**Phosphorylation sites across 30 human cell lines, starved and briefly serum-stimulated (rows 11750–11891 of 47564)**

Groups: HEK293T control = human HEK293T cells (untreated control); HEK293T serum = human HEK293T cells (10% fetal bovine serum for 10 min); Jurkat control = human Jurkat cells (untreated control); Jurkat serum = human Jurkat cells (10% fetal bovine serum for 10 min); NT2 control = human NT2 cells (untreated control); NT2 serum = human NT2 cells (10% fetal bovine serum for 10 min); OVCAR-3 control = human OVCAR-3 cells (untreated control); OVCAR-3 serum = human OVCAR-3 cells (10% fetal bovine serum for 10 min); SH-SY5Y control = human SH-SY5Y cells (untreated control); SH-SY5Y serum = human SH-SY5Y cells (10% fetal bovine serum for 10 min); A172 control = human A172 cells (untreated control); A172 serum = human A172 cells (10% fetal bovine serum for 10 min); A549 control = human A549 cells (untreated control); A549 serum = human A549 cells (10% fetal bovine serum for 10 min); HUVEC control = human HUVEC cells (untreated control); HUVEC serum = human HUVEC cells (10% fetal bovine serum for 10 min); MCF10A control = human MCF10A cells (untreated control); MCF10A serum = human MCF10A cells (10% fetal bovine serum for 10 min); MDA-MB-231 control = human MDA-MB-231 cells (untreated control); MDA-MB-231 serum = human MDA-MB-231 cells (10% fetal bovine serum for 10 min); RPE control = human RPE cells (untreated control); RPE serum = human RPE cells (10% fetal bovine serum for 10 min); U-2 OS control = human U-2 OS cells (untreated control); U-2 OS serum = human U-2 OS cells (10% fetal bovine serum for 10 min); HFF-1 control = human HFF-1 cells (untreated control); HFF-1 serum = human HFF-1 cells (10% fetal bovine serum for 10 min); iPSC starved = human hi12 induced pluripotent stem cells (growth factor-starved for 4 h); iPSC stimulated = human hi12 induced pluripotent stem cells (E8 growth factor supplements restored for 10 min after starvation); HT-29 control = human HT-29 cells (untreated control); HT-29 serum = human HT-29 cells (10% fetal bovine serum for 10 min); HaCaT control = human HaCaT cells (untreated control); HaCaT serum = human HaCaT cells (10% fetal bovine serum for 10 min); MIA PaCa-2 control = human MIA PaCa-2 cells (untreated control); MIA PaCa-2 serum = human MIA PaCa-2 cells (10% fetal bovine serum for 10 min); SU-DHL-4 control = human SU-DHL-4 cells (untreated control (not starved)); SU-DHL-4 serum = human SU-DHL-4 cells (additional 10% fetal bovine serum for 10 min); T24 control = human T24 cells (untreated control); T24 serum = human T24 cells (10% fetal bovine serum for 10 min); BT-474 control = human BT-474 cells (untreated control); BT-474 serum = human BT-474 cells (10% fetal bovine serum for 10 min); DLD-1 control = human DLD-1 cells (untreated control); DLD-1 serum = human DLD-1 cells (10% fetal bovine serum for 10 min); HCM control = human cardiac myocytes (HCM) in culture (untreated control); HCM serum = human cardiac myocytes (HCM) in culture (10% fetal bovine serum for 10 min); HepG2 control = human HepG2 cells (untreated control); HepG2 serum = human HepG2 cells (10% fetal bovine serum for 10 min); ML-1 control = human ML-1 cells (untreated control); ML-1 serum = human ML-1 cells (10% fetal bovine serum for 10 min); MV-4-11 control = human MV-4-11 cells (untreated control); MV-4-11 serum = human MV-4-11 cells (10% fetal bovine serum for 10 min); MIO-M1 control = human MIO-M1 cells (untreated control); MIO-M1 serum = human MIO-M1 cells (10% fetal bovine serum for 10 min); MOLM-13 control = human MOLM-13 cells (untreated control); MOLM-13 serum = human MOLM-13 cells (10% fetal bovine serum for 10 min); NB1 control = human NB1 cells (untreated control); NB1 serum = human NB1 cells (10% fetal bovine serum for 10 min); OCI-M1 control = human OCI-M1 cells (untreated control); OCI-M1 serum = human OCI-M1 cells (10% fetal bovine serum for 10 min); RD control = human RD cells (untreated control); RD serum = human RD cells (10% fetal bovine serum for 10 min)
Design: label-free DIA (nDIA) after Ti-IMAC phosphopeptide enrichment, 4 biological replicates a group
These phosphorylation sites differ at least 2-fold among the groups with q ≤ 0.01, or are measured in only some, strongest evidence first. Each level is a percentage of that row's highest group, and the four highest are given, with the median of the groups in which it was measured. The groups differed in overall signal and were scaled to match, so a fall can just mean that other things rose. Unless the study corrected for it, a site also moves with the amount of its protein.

| gene | site | accession | name | levels |
| --- | --- | --- | --- | --- |
| MTCL1 | S685 | Q9Y4B5 | Microtubule cross-linking factor 1 | A549 serum (100), A549 control (91), T24 serum (74), RPE serum (68), median of 50 (15) |
| ACSL3 | S593 | O95573 | Fatty acid CoA ligase Acsl3 | HepG2 serum (100), HepG2 control (83), A172 control (37), A172 serum (24), median of 18 (7) |
| HMCES | T263 | Q96FZ2 | Abasic site processing protein HMCES | SU-DHL-4 control (100), SU-DHL-4 serum (95), OCI-M1 control (13), OCI-M1 serum (8), median of 18 (<1) |
| RPP30 | S251 | P78346 | Ribonuclease P protein subunit p30 | HT-29 serum (100), MOLM-13 control (96), HCM control (94), HCM serum (89), median of 60 (35) |
| RCSD1 | S268 | Q6JBY9 | CapZ-interacting protein | SU-DHL-4 serum (100), MV-4-11 serum (90), MV-4-11 control (78), MOLM-13 serum (73), median of 14 (31) |
| EHMT1 | S483 | Q9H9B1 | Histone-lysine N-methyltransferase EHMT1 | iPSC stimulated (100), NT2 serum (41), A172 serum (38), U-2 OS serum (38), median of 40 (8) |
| ACOT7 | S327 | O00154 | Cytosolic acyl coenzyme A thioester hydrolase | MIA PaCa-2 serum (100), MIA PaCa-2 control (96), MCF10A serum (89), MCF10A control (84), median of 54 (13) |
| MPRIP | S269 | Q6WCQ1 | Myosin phosphatase Rho-interacting protein | A172 control (100), HCM control (84), RPE control (81), A549 control (79), median of 52 (16) |
| SEMA4B | S793 | Q9NPR2 | Semaphorin-4B | ML-1 control (100), ML-1 serum (96), HT-29 control (69), HT-29 serum (68), median of 36 (10) |
| KMT2C | S28 | Q8NEZ4 | Histone-lysine N-methyltransferase 2C | BT-474 control (100), BT-474 serum (97), NB1 control (72), NB1 serum (68), median of 60 (10) |
| MIDEAS | S148 | Q6PJG2 | Mitotic deacetylase-associated SANT domain protein | SU-DHL-4 control (100), OVCAR-3 serum (85), SU-DHL-4 serum (80), Jurkat control (68), median of 58 (20) |
| ENY2 | S100 | Q9NPA8 | Transcription and mRNA export factor ENY2 | SU-DHL-4 control (100), SU-DHL-4 serum (66), HepG2 serum (64), HepG2 control (58), median of 40 (11) |
| RNF214 | S105 | Q8ND24 | RING finger protein 214 | Jurkat serum (100), Jurkat control (96), HepG2 serum (58), SH-SY5Y serum (53), median of 60 (18) |
| PRR5 | S254 | P85299 | Proline-rich protein 5 | HFF-1 serum (100), HFF-1 control (97), A549 serum (42), A549 control (39), median of 52 (12) |
| CAD | S1406 | P27708 | Multifunctional protein CAD | MIA PaCa-2 serum (100), MCF10A control (88), SU-DHL-4 control (84), MCF10A serum (84), median of 60 (11) |
| SCEL | S347 | O95171 | Sciellin | HaCaT serum (100), MCF10A serum (59), HaCaT control (53), MCF10A control (48), median of 14 (13) |
| MYO1G | S992 | B0I1T2 | Unconventional myosin-Ig | MOLM-13 serum (100), MV-4-11 serum (98), MOLM-13 control (82), MV-4-11 control (74), median of 12 (12) |
| RELCH | S453 | Q9P260 | RAB11-binding protein RELCH | HaCaT control (100), HaCaT serum (74), HT-29 control (74), HT-29 serum (68), median of 60 (17) |
| ABL1 | T852 | P00519 | Tyrosine-protein kinase ABL1 | HCM serum (100), HFF-1 serum (97), BT-474 serum (78), ML-1 serum (64), median of 54 (19) |
| RAB3GAP2 | S31 | Q9H2M9 | Rab3 GTPase-activating protein non-catalytic subunit | MCF10A serum (100), HCM serum (79), NB1 serum (73), MCF10A control (31), median of 20 (3) |
| SLCO4A1 | S34 | Q96BD0 | Solute carrier organic anion transporter family member 4A1 | MIA PaCa-2 serum (100), T24 control (47), ML-1 control (46), HepG2 serum (40), median of 32 (4) |
| BCL9L | S705 | Q86UU0 | B-cell CLL/lymphoma 9-like protein | MIO-M1 serum (100), BT-474 control (83), HCM control (83), HCM serum (76), median of 24 (18) |
| JUNB | T255 | P17275 | Transcription factor JunB | HCM control (100), HaCaT control (84), MV-4-11 serum (78), MCF10A control (77), median of 52 (21) |
| CASZ1 | S57 | Q86V15 | Zinc finger protein castor homolog 1 | HaCaT control (100), HaCaT serum (68), HT-29 serum (35), HT-29 control (35), median of 34 (3) |
| RAP2B | S66 | P61225 | Ras-related protein Rap-2b | MIA PaCa-2 control (100), MIA PaCa-2 serum (67), RD serum (21), MDA-MB-231 serum (21), median of 34 (4) |
| HMGXB3 | S157 | Q12766 | HMG domain-containing protein 3 | Jurkat serum (100), Jurkat control (70), MOLM-13 control (53), SU-DHL-4 serum (46), median of 38 (15) |
| NAV1 | T627 | Q8NEY1 | Neuron navigator 1 | NB1 control (100), RD control (55), RD serum (45), NB1 serum (41), median of 24 (12) |
| PRR11 | T287 | Q96HE9 | Proline-rich protein 11 | BT-474 serum (100), BT-474 control (100), MIO-M1 control (56), MIO-M1 serum (38), median of 56 (12) |
| HNRNPH2 | S310 | P55795 | Heterogeneous nuclear ribonucleoprotein H2 | OVCAR-3 control (100), HaCaT serum (85), HaCaT control (83), iPSC stimulated (80), median of 60 (30) |
| NACAD | S561 | O15069 | NAC-alpha domain-containing protein 1 | NB1 serum (100), NB1 control (95), A172 control (40), A172 serum (37), median of 24 (12) |
| SFSWAP | S891 | Q12872 | Splicing factor, suppressor of white-apricot homolog | Jurkat serum (100), Jurkat control (100), iPSC starved (95), MOLM-13 control (77), median of 48 (31) |
| PNO1 | S36 | Q9NRX1 | RNA-binding protein PNO1 | SH-SY5Y control (100), HEK293T control (97), MIA PaCa-2 control (81), MIA PaCa-2 serum (76), median of 54 (10) |
| AHNAK | S3220 | Q09666 | Neuroblast differentiation-associated protein AHNAK | HUVEC control (100), NB1 control (58), HUVEC serum (57), NB1 serum (54), median of 10 (33) |
| EHBP1 | S432 | Q8NDI1 | EH domain-binding protein 1 | HFF-1 control (100), HepG2 control (91), A549 control (74), A549 serum (66), median of 60 (13) |
| MAP2 | T1613 | P11137 | Microtubule-associated protein 2 | NB1 serum (100), ML-1 serum (97), RD control (97), RD serum (96), median of 18 (22) |
| HSP90B1 | S746 | P14625 | Endoplasmin | HepG2 serum (100), MOLM-13 control (65), MOLM-13 serum (59), HepG2 control (52), median of 24 (7) |
| HJURP | S347 | Q8NCD3 | Holliday junction recognition protein | HaCaT control (100), T24 control (19), T24 serum (7), U-2 OS control (5), median of 28 (2) |
| SYN1 | S9 | P17600 | Synapsin-1 | NB1 serum (100), NB1 control (66), NT2 control (10), iPSC starved (10), median of 12 (8) |
| DOCK2 | S1784 | Q92608 | Dedicator of cytokinesis protein 2 | SU-DHL-4 control (100), SU-DHL-4 serum (96), MV-4-11 serum (38), OCI-M1 serum (35), median of 20 (9) |
| BAZ1B | S330 | Q9UIG0 | Tyrosine-protein kinase BAZ1B | BT-474 serum (100), HEK293T control (96), OCI-M1 serum (94), BT-474 control (89), median of 58 (31) |
| ABCC4 | S655 | O15439 | ATP-binding cassette sub-family C member 4 | HFF-1 serum (100), OCI-M1 serum (87), A549 serum (84), HT-29 serum (74), median of 60 (10) |
| EZH2 | T487 | Q15910 | Histone-lysine N-methyltransferase EZH2 | SU-DHL-4 serum (100), Jurkat serum (92), DLD-1 serum (88), Jurkat control (88), median of 60 (51) |
| CEP170B | S597 | Q9Y4F5 | Centrosomal protein of 170 kDa protein B | HUVEC serum (100), HUVEC control (92), HaCaT control (86), DLD-1 control (85), median of 52 (25) |
| EPRS1 | S1000 | P07814 | Bifunctional glutamate/proline--tRNA ligase | MV-4-11 control (100), MV-4-11 serum (92), Jurkat control (92), Jurkat serum (62), median of 30 (8) |
| MICALL1 | T355 | Q8N3F8 | MICAL-like protein 1 | T24 control (100), HaCaT control (84), HaCaT serum (69), HEK293T control (43), median of 40 (7) |
| SIK3 | S626 | Q9Y2K2 | Serine/threonine-protein kinase SIK3 | HFF-1 control (100), MCF10A control (64), SU-DHL-4 control (61), HepG2 control (60), median of 60 (21) |
| HOOK3 | S238 | Q86VS8 | Protein Hook homolog 3 | HCM serum (100), HCM control (77), MDA-MB-231 control (70), MDA-MB-231 serum (62), median of 60 (24) |
| PTPN2 | S298 | P17706 | Tyrosine-protein phosphatase non-receptor type 2 | HCM serum (100), MCF10A serum (79), DLD-1 serum (78), HepG2 serum (68), median of 52 (18) |
| CNNM3 | S673 | Q8NE01 | Metal transporter CNNM3 | HFF-1 control (100), RPE control (67), MIO-M1 control (66), ML-1 control (53), median of 56 (20) |
| JUNB | S251 | P17275 | Transcription factor JunB | HaCaT control (100), HaCaT serum (67), A549 control (46), A549 serum (40), median of 40 (14) |
| AHNAK | S5542 | Q09666 | Neuroblast differentiation-associated protein AHNAK | HFF-1 control (100), HCM control (94), MIO-M1 serum (86), HCM serum (67), median of 36 (13) |
| SPATS2 | S480 | Q86XZ4 | Spermatogenesis-associated serine-rich protein 2 | U-2 OS control (100), U-2 OS serum (92), HUVEC control (90), HUVEC serum (84), median of 50 (35) |
| APC | S2022 | P25054 | Adenomatous polyposis coli protein | ML-1 serum (100), ML-1 control (67), RD control (55), RD serum (48), median of 38 (10) |
| KAT7 | S64 | O95251 | Histone acetyltransferase KAT7 | iPSC stimulated (100), NT2 serum (84), MIA PaCa-2 serum (78), iPSC starved (78), median of 38 (28) |
| ZKSCAN1 | S208 | P17029 | Zinc finger protein with KRAB and SCAN domains 1 | SH-SY5Y control (100), SH-SY5Y serum (94), BT-474 control (88), HT-29 control (87), median of 60 (24) |
| TMEM94 | S473 | Q12767 | Transmembrane protein 94 | BT-474 control (100), BT-474 serum (86), HT-29 serum (74), RPE control (70), median of 58 (19) |
| NRK | S811 | Q7Z2Y5 | Nik-related protein kinase | ML-1 serum (100), ML-1 control (83), NT2 control (6), NT2 serum (4), median of 12 (1) |
| MSL1 | S442 | Q68DK7 | Male-specific lethal 1 homolog | MV-4-11 serum (100), MV-4-11 control (79), SU-DHL-4 serum (78), SU-DHL-4 control (75), median of 60 (19) |
| PHKA2 | S735 | P46019 | Phosphorylase b kinase regulatory subunit alpha, liver isoform | HepG2 serum (100), HepG2 control (91), MOLM-13 serum (67), BT-474 serum (63), median of 34 (40) |
| ARID4A | S716 | P29374 | AT-rich interactive domain-containing protein 4A | SU-DHL-4 serum (100), SU-DHL-4 control (75), MOLM-13 serum (73), MOLM-13 control (65), median of 58 (16) |
| FLNA | S1084 | P21333 | Filamin-A | T24 control (100), OVCAR-3 control (78), T24 serum (72), A172 control (68), median of 60 (18) |
| UBE4B | S124 | O95155 | Ubiquitin conjugation factor E4 B | U-2 OS serum (100), iPSC stimulated (71), OCI-M1 serum (62), OCI-M1 control (57), median of 36 (12) |
| TAL1 | S122 | P17542 | T-cell acute lymphocytic leukemia protein 1 | Jurkat control (100), Jurkat serum (85), OCI-M1 control (82), OCI-M1 serum (77), median of 8 (24) |
| TLN1 | Y1737 | Q9Y490 | Talin-1 | HUVEC control (100), HFF-1 serum (97), RPE control (79), HFF-1 control (74), median of 24 (9) |
| STX6 | S129 | O43752 | Syntaxin-6 | MCF10A control (100), MCF10A serum (98), NT2 control (66), iPSC starved (62), median of 60 (26) |
| ZBTB7C | S215 | A1YPR0 | Zinc finger and BTB domain-containing protein 7C | BT-474 serum (100), BT-474 control (99), HT-29 control (12), HaCaT control (12), median of 12 (2) |
| SON | S1759 | P18583 | Protein SON | HepG2 serum (100), HepG2 control (83), iPSC starved (67), HUVEC serum (63), median of 52 (18) |
| USP34 | S487 | Q70CQ2 | Ubiquitin carboxyl-terminal hydrolase 34 | Jurkat control (100), SU-DHL-4 control (68), Jurkat serum (65), HCM control (57), median of 58 (8) |
| ATG4D | S467 | Q86TL0 | Cysteine protease ATG4D | BT-474 control (100), HEK293T serum (74), NB1 serum (71), NT2 serum (67), median of 46 (16) |
| ZNF148 | T670 | Q9UQR1 | Zinc finger protein 148 | OVCAR-3 control (100), OVCAR-3 serum (65), T24 control (56), T24 serum (51), median of 40 (17) |
| SETD2 | S1263 | Q9BYW2 | Histone-lysine N-methyltransferase SETD2 | SH-SY5Y serum (100), A549 serum (98), U-2 OS serum (86), SU-DHL-4 control (81), median of 32 (13) |
| MDC1 | S504 | Q14676 | Mediator of DNA damage checkpoint protein 1 | OCI-M1 control (100), MOLM-13 serum (99), Jurkat serum (80), MOLM-13 control (67), median of 42 (38) |
| VIPAS39 | T132 | Q9H9C1 | Spermatogenesis-defective protein 39 homolog | HaCaT control (100), T24 control (87), HaCaT serum (76), MDA-MB-231 control (73), median of 54 (28) |
| MKI67 | T761 | P46013 | Proliferation marker protein Ki-67 | DLD-1 control (100), DLD-1 serum (90), HaCaT control (75), HaCaT serum (59), median of 58 (27) |
| FAM111A | S26 | Q96PZ2 | Serine protease FAM111A | OVCAR-3 control (100), T24 control (97), OVCAR-3 serum (91), T24 serum (83), median of 34 (35) |
| DCP1A | S422 | Q9NPI6 | mRNA-decapping enzyme 1A | NB1 control (100), HepG2 control (81), HepG2 serum (80), DLD-1 control (77), median of 46 (34) |
| KRBA1 | S355 | A5PL33 | Protein KRBA1 | Jurkat control (100), RD serum (88), HEK293T serum (85), RD control (84), median of 50 (14) |
| ZNF687 | T137 | Q8N1G0 | Zinc finger protein 687 | BT-474 serum (100), HepG2 serum (71), OCI-M1 serum (68), MIO-M1 serum (50), median of 54 (17) |
| MACC1 | S515 | Q6ZN28 | Metastasis-associated in colon cancer protein 1 | OVCAR-3 control (100), OVCAR-3 serum (81), DLD-1 serum (37), SU-DHL-4 serum (31), median of 16 (7) |
| GIGYF1 | S862 | O75420 | GRB10-interacting GYF protein 1 | MIO-M1 serum (100), HFF-1 serum (90), NT2 control (71), HCM serum (66), median of 60 (25) |
| FRMD6 | T529 | Q96NE9 | FERM domain-containing protein 6 | HFF-1 control (100), HFF-1 serum (66), MIO-M1 serum (65), MIO-M1 control (51), median of 14 (19) |
| PPP6R3 | S315 | Q5H9R7 | Serine/threonine-protein phosphatase 6 regulatory subunit 3 | MCF10A control (100), BT-474 serum (99), BT-474 control (87), OCI-M1 serum (67), median of 54 (14) |
| IQSEC1 | S180 | Q6DN90 | IQ motif and SEC7 domain-containing protein 1 | HepG2 control (100), HepG2 serum (96), HFF-1 serum (67), HFF-1 control (65), median of 60 (22) |
| FAM117B | S210 | Q6P1L5 | Protein FAM117B | OVCAR-3 control (100), HT-29 control (91), HT-29 serum (88), OVCAR-3 serum (83), median of 60 (21) |
| SCARF2 | T841 | Q96GP6 | Scavenger receptor class F member 2 | NB1 control (100), NB1 serum (89), SH-SY5Y serum (77), SH-SY5Y control (76), median of 14 (32) |
| HMGA1 | S36 | P17096 | High mobility group protein HMG-I/HMG-Y | T24 control (100), iPSC stimulated (95), iPSC starved (92), RPE serum (78), median of 60 (24) |
| CHD3 | S713 | Q12873 | Chromodomain-helicase-DNA-binding protein 3 | BT-474 serum (100), SU-DHL-4 control (98), BT-474 control (98), SU-DHL-4 serum (80), median of 54 (39) |
| RND3 | S222 | P61587 | Rho-related GTP-binding protein RhoE | HCM serum (100), HCM control (73), HFF-1 serum (56), HFF-1 control (11), median of 22 (<1) |
| SCML2 | S256 | Q9UQR0 | Sex comb on midleg-like protein 2 | SU-DHL-4 control (100), SU-DHL-4 serum (98), Jurkat control (58), Jurkat serum (57), median of 50 (14) |
| GAB1 | S381 | Q13480 | GRB2-associated-binding protein 1 | HepG2 control (100), HCM control (88), NB1 control (83), HepG2 serum (79), median of 44 (23) |
| PARP10 | S431 | Q53GL7 | Protein mono-ADP-ribosyltransferase PARP10 | HCM serum (100), ML-1 serum (92), OCI-M1 serum (75), MIO-M1 serum (69), median of 48 (12) |
| MAPK1IP1L | S15 | Q8NDC0 | MAPK-interacting and spindle-stabilizing protein-like | OVCAR-3 control (100), OVCAR-3 serum (96), HEK293T serum (74), iPSC stimulated (74), median of 60 (32) |
| PAK3 | S220 | O75914 | Serine/threonine-protein kinase PAK 3 | ML-1 control (100), NB1 serum (52), ML-1 serum (49), NB1 control (43), median of 18 (4) |
| ATAD5 | S86 | Q96QE3 | ATPase family AAA domain-containing protein 5 | MOLM-13 control (100), MOLM-13 serum (97), iPSC starved (59), A549 control (55), median of 48 (28) |
| PNN | S381 | Q9H307 | Pinin | Jurkat serum (100), iPSC stimulated (99), MCF10A serum (91), U-2 OS serum (82), median of 60 (30) |
| PML | S36 | P29590 | Protein PML | HaCaT control (100), HaCaT serum (93), T24 control (73), A172 control (61), median of 60 (12) |
| GAS2L1 | T334 | Q99501 | GAS2-like protein 1 | HaCaT control (100), MDA-MB-231 serum (66), MDA-MB-231 control (65), T24 control (58), median of 52 (15) |
| C14orf93 | S130 | Q9H972 | Uncharacterized protein C14orf93 | HepG2 serum (100), BT-474 control (59), HepG2 control (58), BT-474 serum (54), median of 38 (14) |
| TSC2 | S1346 | P49815 | Tuberin | NB1 serum (100), NB1 control (97), SH-SY5Y serum (64), NT2 serum (57), median of 60 (21) |
| SHOX2 | S92 | O60902 | Short stature homeobox protein 2 | SH-SY5Y control (100), MIA PaCa-2 control (87), SH-SY5Y serum (79), MIA PaCa-2 serum (75), median of 28 (10) |
| FBXO42 | S499 | Q6P3S6 | F-box only protein 42 | BT-474 control (100), HCM control (98), HT-29 control (86), ML-1 control (75), median of 46 (20) |
| CEP72 | S237 | Q9P209 | Centrosomal protein of 72 kDa | Jurkat control (100), Jurkat serum (99), MV-4-11 serum (96), MV-4-11 control (92), median of 58 (19) |
| ARHGEF7 | S25 | Q14155 | Rho guanine nucleotide exchange factor 7 | SH-SY5Y control (100), SH-SY5Y serum (91), A172 control (34), A172 serum (31), median of 16 (3) |
| NAP1L4 | S5 | Q99733 | Nucleosome assembly protein 1-like 4 | T24 serum (100), DLD-1 serum (87), iPSC stimulated (79), DLD-1 control (78), median of 60 (34) |
| AVL9 | S244 | Q8NBF6 | Late secretory pathway protein AVL9 homolog | MCF10A serum (100), OCI-M1 serum (53), MOLM-13 control (43), U-2 OS control (37), median of 54 (13) |
| PHKB | S700 | Q93100 | Phosphorylase b kinase regulatory subunit beta | MCF10A serum (100), MCF10A control (85), A549 control (55), A549 serum (49), median of 56 (17) |
| TCEA1 | S57 | P23193 | Transcription elongation factor A protein 1 | MOLM-13 serum (100), MOLM-13 control (96), SU-DHL-4 control (47), SU-DHL-4 serum (34), median of 30 (3) |
| CTNND1 | S4 | O60716 | Catenin delta-1 | iPSC stimulated (100), HUVEC control (80), HUVEC serum (78), iPSC starved (76), median of 46 (17) |
| PPP1R13L | S183 | Q8WUF5 | RelA-associated inhibitor | OVCAR-3 serum (100), BT-474 serum (77), MDA-MB-231 control (75), U-2 OS serum (69), median of 40 (15) |
| TMEM94 | S513 | Q12767 | Transmembrane protein 94 | NT2 control (100), ML-1 serum (87), NT2 serum (80), ML-1 control (75), median of 54 (27) |
| TBC1D4 | S318 | O60343 | TBC1 domain family member 4 | HT-29 serum (100), MCF10A control (82), HepG2 serum (55), MCF10A serum (54), median of 44 (18) |
| KAT7 | S506 | O95251 | Histone acetyltransferase KAT7 | BT-474 control (100), BT-474 serum (94), iPSC starved (56), iPSC stimulated (53), median of 58 (14) |
| NUMA1 | T2015 | Q14980 | Nuclear mitotic apparatus protein 1 | OCI-M1 serum (100), OCI-M1 control (96), NB1 control (69), NB1 serum (52), median of 60 (11) |
| MAP3K11 | S740 | Q16584 | Mitogen-activated protein kinase kinase kinase 11 | HUVEC control (100), HUVEC serum (96), T24 control (42), BT-474 control (35), median of 60 (11) |
| KDM5C | S317 | P41229 | Lysine-specific demethylase 5C | HT-29 control (100), HT-29 serum (97), MV-4-11 control (86), MV-4-11 serum (82), median of 60 (16) |
| ARHGAP5 | S1124 | Q13017 | Rho GTPase-activating protein 5 | MCF10A serum (100), ML-1 serum (74), HFF-1 serum (63), DLD-1 serum (53), median of 50 (11) |
| JPT2 | T76 | Q9H910 | Jupiter microtubule associated homolog 2 | iPSC starved (100), iPSC stimulated (97), T24 control (75), BT-474 control (75), median of 60 (41) |
| ORC2 | T116 | Q13416 | Origin recognition complex subunit 2 | iPSC starved (100), SH-SY5Y control (94), NT2 control (93), iPSC stimulated (92), median of 54 (24) |
| TOMM40 | S142 | O96008 | Mitochondrial import receptor subunit TOM40 homolog | NB1 control (100), MCF10A serum (91), NB1 serum (83), MCF10A control (69), median of 36 (19) |
| RGPD4 | S1276 | Q7Z3J3 | RanBP2-like and GRIP domain-containing protein 4 | MIA PaCa-2 serum (100), MIA PaCa-2 control (98), MCF10A serum (73), RPE serum (73), median of 60 (25) |
| RASAL2 | S803 | Q9UJF2 | Ras GTPase-activating protein nGAP | A172 control (100), MDA-MB-231 control (74), MCF10A control (69), A172 serum (64), median of 48 (16) |
| CCNY | S280 | Q8ND76 | Cyclin-Y | MIO-M1 control (100), HEK293T serum (70), A172 serum (65), MIO-M1 serum (65), median of 60 (12) |
| PRAG1 | S745 | Q86YV5 | Inactive tyrosine-protein kinase PRAG1 | DLD-1 serum (100), A549 serum (96), HFF-1 serum (96), MV-4-11 serum (86), median of 54 (27) |
| AGAP2 | S638 | Q99490 | Arf-GAP with GTPase, ANK repeat and PH domain-containing protein 2 | SU-DHL-4 control (100), MV-4-11 control (84), SU-DHL-4 serum (70), OCI-M1 control (56), median of 22 (20) |
| MGA | S607 | Q8IWI9 | MAX gene-associated protein | NT2 control (100), SH-SY5Y control (75), Jurkat control (72), HEK293T control (69), median of 60 (16) |
| CDCA8 | T106 | Q53HL2 | Borealin | T24 control (100), BT-474 control (97), HEK293T control (89), NT2 control (85), median of 58 (53) |
| SMG1 | S1279 | Q96Q15 | Serine/threonine-protein kinase SMG1 | HepG2 control (100), HepG2 serum (57), A549 control (52), NT2 control (46), median of 52 (14) |
| SMARCA4 | T298 | P51532 | SWI/SNF-related matrix-associated actin-dependent regulator of chromatin subfamily A member 4 | SH-SY5Y control (100), iPSC starved (86), SH-SY5Y serum (68), NB1 control (68), median of 34 (21) |
| DDX50 | T266 | Q9BQ39 | ATP-dependent RNA helicase DDX50 | MIA PaCa-2 serum (100), Jurkat control (93), OCI-M1 control (85), Jurkat serum (82), median of 58 (26) |
| HTT | S2939 | P42858 | Huntingtin | SU-DHL-4 control (100), iPSC starved (57), iPSC stimulated (55), NT2 serum (44), median of 32 (14) |
| ATG9A | S761 | Q7Z3C6 | Autophagy-related protein 9A | MIA PaCa-2 serum (100), MIA PaCa-2 control (47), MIO-M1 serum (46), NB1 serum (45), median of 60 (10) |
| LEMD3 | S27 | Q9Y2U8 | Inner nuclear membrane protein Man1 | T24 control (100), HaCaT control (70), OVCAR-3 control (65), DLD-1 control (62), median of 54 (25) |
| KIF4A | S941 | O95239 | Chromosome-associated kinesin KIF4A | SH-SY5Y control (100), A172 control (96), SH-SY5Y serum (95), BT-474 control (93), median of 50 (25) |
| ANO6 | T160 | Q4KMQ2 | Anoctamin-6 | HCM control (100), HCM serum (91), ML-1 control (64), ML-1 serum (54), median of 32 (7) |
| DBF4 | S381 | Q9UBU7 | Protein DBF4 homolog A | iPSC starved (100), SH-SY5Y control (98), SH-SY5Y serum (92), RD control (91), median of 58 (44) |
| TTC7B | S202 | Q86TV6 | Tetratricopeptide repeat protein 7B | HUVEC control (100), A172 control (81), HUVEC serum (74), A172 serum (72), median of 54 (17) |
| FXR2 | T411 | P51116 | RNA-binding protein FXR2 | MDA-MB-231 serum (100), MDA-MB-231 control (92), A549 control (49), T24 serum (44), median of 58 (22) |
| TNKS1BP1 | S691 | Q9C0C2 | 182 kDa tankyrase-1-binding protein | HFF-1 serum (100), BT-474 serum (93), iPSC stimulated (87), MCF10A serum (87), median of 60 (31) |
| H1-4 | S2 | P10412 | Histone H1.4 | HepG2 control (100), HepG2 serum (87), RPE control (69), HT-29 control (69), median of 56 (32) |
| CRTC2 | S136 | Q53ET0 | CREB-regulated transcription coactivator 2 | NB1 serum (100), U-2 OS serum (74), NB1 control (70), HFF-1 serum (52), median of 60 (12) |
| NCKAP5L | S839 | Q9HCH0 | Nck-associated protein 5-like | HUVEC control (100), OCI-M1 serum (97), MIO-M1 control (87), OCI-M1 control (87), median of 52 (29) |
| DTL | T196 | Q9NZJ0 | Denticleless protein homolog | NT2 control (100), NT2 serum (86), iPSC starved (81), iPSC stimulated (76), median of 54 (18) |